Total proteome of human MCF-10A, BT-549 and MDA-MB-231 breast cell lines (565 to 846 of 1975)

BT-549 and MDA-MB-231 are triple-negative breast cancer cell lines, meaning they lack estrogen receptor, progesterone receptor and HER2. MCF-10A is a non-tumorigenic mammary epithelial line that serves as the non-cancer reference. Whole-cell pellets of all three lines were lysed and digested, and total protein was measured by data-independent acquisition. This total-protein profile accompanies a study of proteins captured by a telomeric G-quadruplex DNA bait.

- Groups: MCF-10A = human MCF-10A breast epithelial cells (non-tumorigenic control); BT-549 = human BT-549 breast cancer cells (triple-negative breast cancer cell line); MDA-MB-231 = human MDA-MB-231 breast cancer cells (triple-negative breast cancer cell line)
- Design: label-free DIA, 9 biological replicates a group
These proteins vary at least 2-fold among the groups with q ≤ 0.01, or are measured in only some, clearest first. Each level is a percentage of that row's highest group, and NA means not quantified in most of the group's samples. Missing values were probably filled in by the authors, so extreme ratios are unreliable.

symbol	description	MCF-10A	BT-549	MDA-MB-231
RAB32	Ras-related protein Rab-32	15	100	17
MRRF	Ribosome-recycling factor, mitochondrial	100	51	24
CHMP3	Charged multivesicular body protein 3	3	36	100
PYGB	Glycogen phosphorylase, brain form	100	35	47
PTCD3	Small ribosomal subunit protein mS39	100	28	21
TPP1	Tripeptidyl-peptidase 1	100	7	32
UPP1	Uridine phosphorylase 1	100	5	91
TALDO1	Transaldolase	63	33	100
SKIC8	Superkiller complex protein 8	100	81	5
NLN	Neurolysin, mitochondrial	34	100	17
ACADM	Medium-chain specific acyl-CoA dehydrogenase, mitochondrial	100	41	26
METTL1	tRNA (guanine-N(7)-)-methyltransferase	75	100	7
POLD1	DNA polymerase delta catalytic subunit	100	25	42
HADH	Hydroxyacyl-coenzyme A dehydrogenase, mitochondrial	100	30	44
FNDC3B	Fibronectin type III domain-containing protein 3B	3	100	91
PTK7	Inactive tyrosine-protein kinase 7	34	100	11
GFM1	Elongation factor G, mitochondrial	100	47	26
RRAGA	Ras-related GTP-binding protein A	4	100	37
ACSL3	Fatty acid CoA ligase Acsl3	100	27	32
VCPIP1	Deubiquitinating protein VCPIP1	13	100	16
STX12	Syntaxin-12	17	100	29
SAAL1	Protein SAAL1	19	11	100
RABGGTA	Geranylgeranyl transferase type-2 subunit alpha	100	5	46
SWAP70	Switch-associated protein 70	3	19	100
NDUFB11	NADH dehydrogenase [ubiquinone] 1 beta subcomplex subunit 11, mitochondrial	100	39	25
SLC4A7	Sodium bicarbonate cotransporter 3	16	100	11
PGM2	Phosphopentomutase	100	26	87
STK38	Serine/threonine-protein kinase 38	9	16	100
CLIC1	Chloride intracellular channel protein 1	33	64	100
MICALL1	MICAL-like protein 1	21	100	9
RGS10	Regulator of G-protein signaling 10	15	19	100
PCCA	Propionyl-CoA carboxylase alpha chain, mitochondrial	100	21	9
VDAC3	Non-selective voltage-gated ion channel VDAC3	100	86	30
NDUFB1	NADH dehydrogenase [ubiquinone] 1 beta subcomplex subunit 1	100	36	20
C19orf53	Leydig cell tumor 10 kDa protein homolog	5	100	65
NDUFA6	NADH dehydrogenase [ubiquinone] 1 alpha subcomplex subunit 6	100	32	3
ZDHHC5	Palmitoyltransferase ZDHHC5	12	100	85
DNAJC3	DnaJ homolog subfamily C member 3	100	20	19
COL1A2	Collagen alpha-2(I) chain	14	100	11
ISCU	Iron-sulfur cluster assembly enzyme ISCU	100	5	32
P3H3	Prolyl 3-hydroxylase 3	10	100	9
NDUFB4	NADH dehydrogenase [ubiquinone] 1 beta subcomplex subunit 4	100	35	13
CEP41	Centrosomal protein of 41 kDa	12	100	97
BCAM	Basal cell adhesion molecule	2	65	100
MAPKAPK2	MAP kinase-activated protein kinase 2	8	5	100
PLEKHF1	Pleckstrin homology domain-containing family F member 1	7	100	7
CAST	Calpastatin	60	31	100
MBOAT7	Membrane-bound acylglycerophosphatidylinositol O-acyltransferase MBOAT7	26	44	100
MDH2	Malate dehydrogenase, mitochondrial	100	57	35
NUDT3	Diphosphoinositol polyphosphate phosphohydrolase 1	5	100	54
SARS2	Serine--tRNA ligase, mitochondrial	100	12	45
NKRF	NF-kappa-B-repressing factor	8	100	46
PEX11B	Peroxisomal membrane protein 11B	100	15	15
ZNF638	Zinc finger protein 638	7	100	4
GSTP1	Glutathione S-transferase P	100	32	26
MRPS18B	Small ribosomal subunit protein mS40	100	34	28
FAM107B	Protein FAM107B	16	12	100
LIMA1	LIM domain and actin-binding protein 1	30	75	100
PHF6	PHD finger protein 6	9	100	40
NDUFA8	NADH dehydrogenase [ubiquinone] 1 alpha subcomplex subunit 8	100	48	25
RAB2A	Ras-related protein Rab-2A	43	100	28
EHD1	EH domain-containing protein 1	28	33	100
STMN1	Stathmin	35	88	100
OGDH	2-oxoglutarate dehydrogenase complex component E1	100	33	39
CAP2	Adenylyl cyclase-associated protein 2	12	58	100
PDHB	Pyruvate dehydrogenase E1 component subunit beta, mitochondrial	100	30	49
ACAD8	Isobutyryl-CoA dehydrogenase, mitochondrial	100	6	66
XPNPEP3	Xaa-Pro aminopeptidase 3	100	<1	<1
ITM2B	Integral membrane protein 2B	4	100	64
ARFGEF3	Brefeldin A-inhibited guanine nucleotide-exchange protein 3	10	100	13
THBS1	Thrombospondin-1	18	40	100
PGM1	Phosphoglucomutase-1	49	32	100
STK3	Serine/threonine-protein kinase 3	6	100	36
ATP5ME	ATP synthase F(0) complex subunit e, mitochondrial	100	29	28
CPVL	Probable serine carboxypeptidase CPVL	100	10	12
NCL	Nucleolin	100	51	38
PPIC	Peptidyl-prolyl cis-trans isomerase C	100	56	9
PRKCI	Protein kinase C iota type	6	8	100
PXN	Paxillin	50	27	100
TRIP10	Cdc42-interacting protein 4	17	24	100
DUT	Deoxyuridine 5'-triphosphate nucleotidohydrolase, mitochondrial	88	31	100
UACA	Uveal autoantigen with coiled-coil domains and ankyrin repeats	4	5	100
POP1	Ribonucleases P/MRP protein subunit POP1	100	99	20
PDIA3	Protein disulfide-isomerase A3	100	74	39
NOP56	Nucleolar protein 56	100	74	32
NFIC	Nuclear factor 1 C-type	100	70	19
NDUFA9	NADH dehydrogenase [ubiquinone] 1 alpha subcomplex subunit 9, mitochondrial	100	25	24
NDUFB7	NADH dehydrogenase [ubiquinone] 1 beta subcomplex subunit 7	100	42	22
DLST	Dihydrolipoyllysine-residue succinyltransferase component of 2-oxoglutarate dehydrogenase complex, mitochondrial	100	33	38
TJP2	Tight junction protein 2	81	28	100
BCAT2	Branched-chain-amino-acid aminotransferase, mitochondrial	100	26	47
CD109	CD109 antigen	22	100	6
SEC63	Translocation protein SEC63 homolog	100	98	28
NDUFS8	NADH dehydrogenase [ubiquinone] iron-sulfur protein 8, mitochondrial	100	41	20
PSIP1	PC4 and SFRS1-interacting protein	42	100	25
MKI67	Proliferation marker protein Ki-67	35	24	100
SH3GLB2	Endophilin-B2	8	40	100
APLP2	Amyloid beta precursor like protein 2	11	83	100
NDUFC2	NADH dehydrogenase [ubiquinone] 1 subunit C2	100	32	22
PBXIP1	Pre-B-cell leukemia transcription factor-interacting protein 1	12	100	20
ARHGEF7	Rho guanine nucleotide exchange factor 7	5	100	85
CCDC9B	Coiled-coil domain-containing protein 9B	18	13	100
PNPLA6	Patatin-like phospholipase domain-containing protein 6	100	6	98
ADD3	Gamma-adducin	42	5	100
LAMB1	Laminin subunit beta-1	29	100	16
HSPB1	Heat shock protein beta-1	49	100	35
IL1RN	Interleukin-1 receptor antagonist protein	100	18	10
ATP5MK	ATP synthase F(0) complex subunit k, mitochondrial	100	50	25
ATP5MF	ATP synthase F(0) complex subunit f, mitochondrial	100	35	21
MAPRE1	Microtubule-associated protein RP/EB family member 1	30	98	100
RAB27B	Ras-related protein Rab-27B	56	100	4
SIL1	Nucleotide exchange factor SIL1	12	100	8
HSPA4L	Heat shock 70 kDa protein 4L	100	29	61
UGP2	UTP--glucose-1-phosphate uridylyltransferase	100	32	62
CARHSP1	Calcium-regulated heat-stable protein 1	10	100	96
WTAP	Pre-mRNA-splicing regulator WTAP	25	100	25
EFEMP1	EGF-containing fibulin-like extracellular matrix protein 1	19	100	11
MTHFD1L	Monofunctional C1-tetrahydrofolate synthase, mitochondrial	100	80	28
BPNT2	Golgi-resident adenosine 3',5'-bisphosphate 3'-phosphatase	72	100	4
RBM3	RNA-binding protein 3	25	100	86
MISP	Mitotic interactor and substrate of PLK1	100	9	9
TMEM43	Transmembrane protein 43	91	100	28
MRPL47	Large ribosomal subunit protein uL29m	100	40	4
AK6	Adenylate kinase isoenzyme 6	7	100	69
APP	Amyloid-beta precursor protein	24	100	83
CS	Citrate synthase, mitochondrial	100	54	35
AK4	Adenylate kinase 4, mitochondrial	100	29	64
SRPRB	Signal recognition particle receptor subunit beta	100	77	31
PPP1R18	Phostensin	28	100	93
PRKDC	DNA-dependent protein kinase catalytic subunit	77	100	39
ETFDH	Electron transfer flavoprotein-ubiquinone oxidoreductase, mitochondrial	100	9	6
GGH	Gamma-glutamyl hydrolase	100	69	12
NUDT1	Oxidized purine nucleoside triphosphate hydrolase	16	100	79
HK1	Hexokinase-1	100	36	55
YBX3	Y-box-binding protein 3	100	52	30
BPNT1	3'(2'),5'-bisphosphate nucleotidase 1	100	27	49
ALDH3A2	Aldehyde dehydrogenase family 3 member A2	100	27	24
AMPD2	AMP deaminase 2	19	100	57
C3	Complement C3	100	13	16
TYMP	Thymidine phosphorylase	100	45	11
LETM1	Mitochondrial proton/calcium exchanger protein	100	41	32
PPIB	Peptidyl-prolyl cis-trans isomerase B	100	77	37
CTSL	Procathepsin L	11	100	7
FBN1	Fibrillin-1	23	100	10
FLNA	Filamin-A	39	100	63
CSRP1	Cysteine and glycine-rich protein 1	100	32	61
MRPS22	Small ribosomal subunit protein mS22	100	35	26
P4HA1	Prolyl 4-hydroxylase subunit alpha-1	36	100	35
GBP2	Guanylate-binding protein 2	6	6	100
NUCB2	Nucleobindin-2	5	100	46
PC	Pyruvate carboxylase, mitochondrial	69	33	100
ZPR1	Zinc finger protein ZPR1	24	67	100
CRELD2	Protein disulfide isomerase CRELD2	46	100	12
ESAM	Endothelial cell-selective adhesion molecule	14	10	100
ACADVL	Very long-chain specific acyl-CoA dehydrogenase, mitochondrial	100	48	35
CYC1	Cytochrome c1, heme protein, mitochondrial	100	72	28
KLC2	Kinesin light chain 2	21	38	100
SERPINE1	Plasminogen activator inhibitor 1	13	30	100
PLPP3	Phospholipid phosphatase 3	12	100	17
IFIT2	Interferon-induced protein with tetratricopeptide repeats 2	17	75	100
PRAF2	PRA1 family protein 2	23	100	42
ALDH7A1	Alpha-aminoadipic semialdehyde dehydrogenase	100	59	34
FOXK1	Forkhead box protein K1	11	100	81
MRPL12	Large ribosomal subunit protein bL12m	100	29	37
OTUD6B	Deubiquitinase OTUD6B	4	100	3
ABLIM1	Actin-binding LIM protein 1	100	10	39
GPX4	Phospholipid hydroperoxide glutathione peroxidase GPX4	47	100	26
PNPT1	Polyribonucleotide nucleotidyltransferase 1, mitochondrial	100	33	22
S100A3	Protein S100-A3	6	5	100
UAP1L1	UDP-N-acetylhexosamine pyrophosphorylase-like protein 1	8	25	100
HERC4	Probable E3 ubiquitin-protein ligase HERC4	14	100	21
PLIN2	Perilipin-2	13	100	8
GABARAPL2	Gamma-aminobutyric acid receptor-associated protein-like 2	9	100	12
SAMM50	Sorting and assembly machinery component 50 homolog	100	18	15
WDR1	WD repeat-containing protein 1	39	64	100
NEK7	Serine/threonine-protein kinase Nek7	12	100	89
GFUS	GDP-L-fucose synthase	100	45	31
MYO1D	Unconventional myosin-Id	100	13	13
ARFIP2	Arfaptin-2	7	44	100
DNAJC2	DnaJ homolog subfamily C member 2	41	100	26
DIABLO	Diablo IAP-binding mitochondrial protein	100	13	78
GLIPR1	Glioma pathogenesis-related protein 1	5	100	78
FDPS	Farnesyl pyrophosphate synthase	100	40	37
HDHD5	Haloacid dehalogenase-like hydrolase domain-containing 5	100	33	22
BCCIP	BRCA2 and CDKN1A-interacting protein	100	24	77
HLA-C	HLA class I histocompatibility antigen, C alpha chain	32	18	100
QKI	KH domain-containing RNA-binding protein QKI	49	100	24
CAPN1	Calpain-1 catalytic subunit	61	32	100
ERGIC1	Endoplasmic reticulum-Golgi intermediate compartment protein 1	100	39	16
KDSR	3-ketodihydrosphingosine reductase	100	20	12
PYCARD	Apoptosis-associated speck-like protein containing a CARD	20	12	100
DDX19A	ATP-dependent RNA helicase DDX19A	81	100	34
MIA3	Transport and Golgi organization protein 1 homolog	100	56	20
LSR	Lipolysis-stimulated lipoprotein receptor	100	14	57
TST	Thiosulfate sulfurtransferase	100	38	24
VWA8	von Willebrand factor A domain-containing protein 8	100	14	15
HOOK3	Protein Hook homolog 3	15	100	33
DHRS7B	Dehydrogenase/reductase SDR family member 7B	49	15	100
PTPRK	Receptor-type tyrosine-protein phosphatase kappa	13	100	6
EHMT1	Histone-lysine N-methyltransferase EHMT1	4	98	100
CPNE1	Copine-1	33	49	100
PPOX	Protoporphyrinogen oxidase	100	13	10
EXOC7	Exocyst complex component 7	8	60	100
PALLD	Palladin	100	22	79
PLEKHA5	Pleckstrin homology domain-containing family A member 5	5	5	100
PRPS1	Ribose-phosphate pyrophosphokinase 1	32	100	57
NDUFA13	NADH dehydrogenase [ubiquinone] 1 alpha subcomplex subunit 13	100	31	14
NTPCR	Cancer-related nucleoside-triphosphatase	100	49	22
TIMM21	Mitochondrial import inner membrane translocase subunit Tim21	100	69	6
RAB23	Ras-related protein Rab-23	14	100	43
KIAA1217	Sickle tail protein homolog	15	17	100
APMAP	Adipocyte plasma membrane-associated protein	48	100	39
NOP58	Nucleolar protein 58	100	80	33
SLC25A3	Solute carrier family 25 member 3	100	36	56
SIRT1	NAD-dependent protein deacetylase sirtuin-1	15	100	20
ERLIN2	Erlin-2	100	35	55
FLOT1	Flotillin-1	32	53	100
SMS	Spermine synthase	33	48	100
PIN1	Peptidyl-prolyl cis-trans isomerase NIMA-interacting 1	5	83	100
PA2G4	Proliferation-associated protein 2G4	100	39	61
CAT	Catalase	23	100	60
SIGMAR1	Sigma non-opioid intracellular receptor 1	86	100	2
G6PD	Glucose-6-phosphate 1-dehydrogenase	35	99	100
NAPA	Alpha-soluble NSF attachment protein	31	100	45
PPTC7	Protein phosphatase PTC7 homolog	100	6	10
ZNF428	Zinc finger protein 428	18	100	75
PRPSAP2	Phosphoribosyl pyrophosphate synthase-associated protein 2	9	92	100
RNF40	E3 ubiquitin-protein ligase BRE1B	19	100	92
PHB1	Prohibitin 1	100	42	42
KIF23	Kinesin-like protein KIF23	16	99	100
ARHGAP18	Rho GTPase-activating protein 18	43	27	100
GALNT7	N-acetylgalactosaminyltransferase 7	25	4	100
SERPINB8	Serpin B8	100	24	19
PCNA	Proliferating cell nuclear antigen	40	100	95
RETSAT	All-trans-retinol 13,14-reductase	100	7	32
NME3	Nucleoside diphosphate kinase 3	100	38	10
GFPT2	Glutamine--fructose-6-phosphate aminotransferase [isomerizing] 2	8	100	48
COLGALT1	Procollagen galactosyltransferase 1	54	100	40
TOR1A	Torsin-1A	7	100	4
NOMO1	BOS complex subunit NOMO1	100	79	35
MRPL19	Large ribosomal subunit protein bL19m	100	23	30
ZW10	Centromere/kinetochore protein zw10 homolog	9	69	100
LEMD3	Inner nuclear membrane protein Man1	100	13	20
PFAS	Phosphoribosylformylglycinamidine synthase	36	100	39
MRPL11	Large ribosomal subunit protein uL11m	100	24	33
RB1CC1	RB1-inducible coiled-coil protein 1	13	100	11
DHRS4	Dehydrogenase/reductase SDR family member 4	100	1	39
REEP5	Receptor expression-enhancing protein 5	100	35	66
LDLR	Low-density lipoprotein receptor	43	29	100
TRNT1	CCA tRNA nucleotidyltransferase 1, mitochondrial	51	100	4
FUNDC2	FUN14 domain-containing protein 2	4	100	4
ERMP1	Endoplasmic reticulum metallopeptidase 1	100	38	15
NDUFA3	NADH dehydrogenase [ubiquinone] 1 alpha subcomplex subunit 3	100	40	9
VPS37B	Vacuolar protein sorting-associated protein 37B	16	11	100
FSD1	Fibronectin type III and SPRY domain-containing protein 1	20	100	12
ATP2A2	Sarcoplasmic/endoplasmic reticulum calcium ATPase 2	100	41	57
PLA2G4A	Cytosolic phospholipase A2	15	100	12
UBE2V2	Ubiquitin-conjugating enzyme E2 variant 2	46	100	34
PRUNE2	Protein prune homolog 2	17	100	17
PIN4	Peptidyl-prolyl cis-trans isomerase NIMA-interacting 4	26	25	100
CLMP	CXADR-like membrane protein	25	100	13
MICAL2	[F-actin]-monooxygenase MICAL2	14	13	100
DNAJB4	DnaJ homolog subfamily B member 4	16	100	39
COL4A1	Collagen alpha-1(IV) chain	16	100	9
MALT1	Mucosa-associated lymphoid tissue lymphoma translocation protein 1	10	100	24
DBT	Lipoamide acyltransferase component of branched-chain alpha-keto acid dehydrogenase complex, mitochondrial	100	4	3
SLC25A13	Electrogenic aspartate/glutamate antiporter SLC25A13, mitochondrial	100	40	38
TWSG1	Twisted gastrulation protein homolog 1	9	100	35
EPDR1	Mammalian ependymin-related protein 1	23	12	100
TRMT1	tRNA (guanine(26)-N(2))-dimethyltransferase	100	73	24
NCEH1	Neutral cholesterol ester hydrolase 1	43	33	100
PGAM5	Serine/threonine-protein phosphatase PGAM5, mitochondrial	100	44	31
TRIM25	E3 ubiquitin/ISG15 ligase TRIM25	60	33	100
WASHC5	WASH complex subunit 5	100	82	18
RTF2	Replication termination factor 2	13	39	100
SMNDC1	Survival of motor neuron-related-splicing factor 30	3	19	100
PDHA1	Pyruvate dehydrogenase E1 component subunit alpha, somatic form, mitochondrial	100	38	56
GBE1	1,4-alpha-glucan-branching enzyme	42	38	100
ARHGAP29	Rho GTPase-activating protein 29	14	14	100
PTPN1	Tyrosine-protein phosphatase non-receptor type 1	50	29	100
NECTIN2	Nectin-2	13	96	100
MRPL46	Large ribosomal subunit protein mL46	100	20	25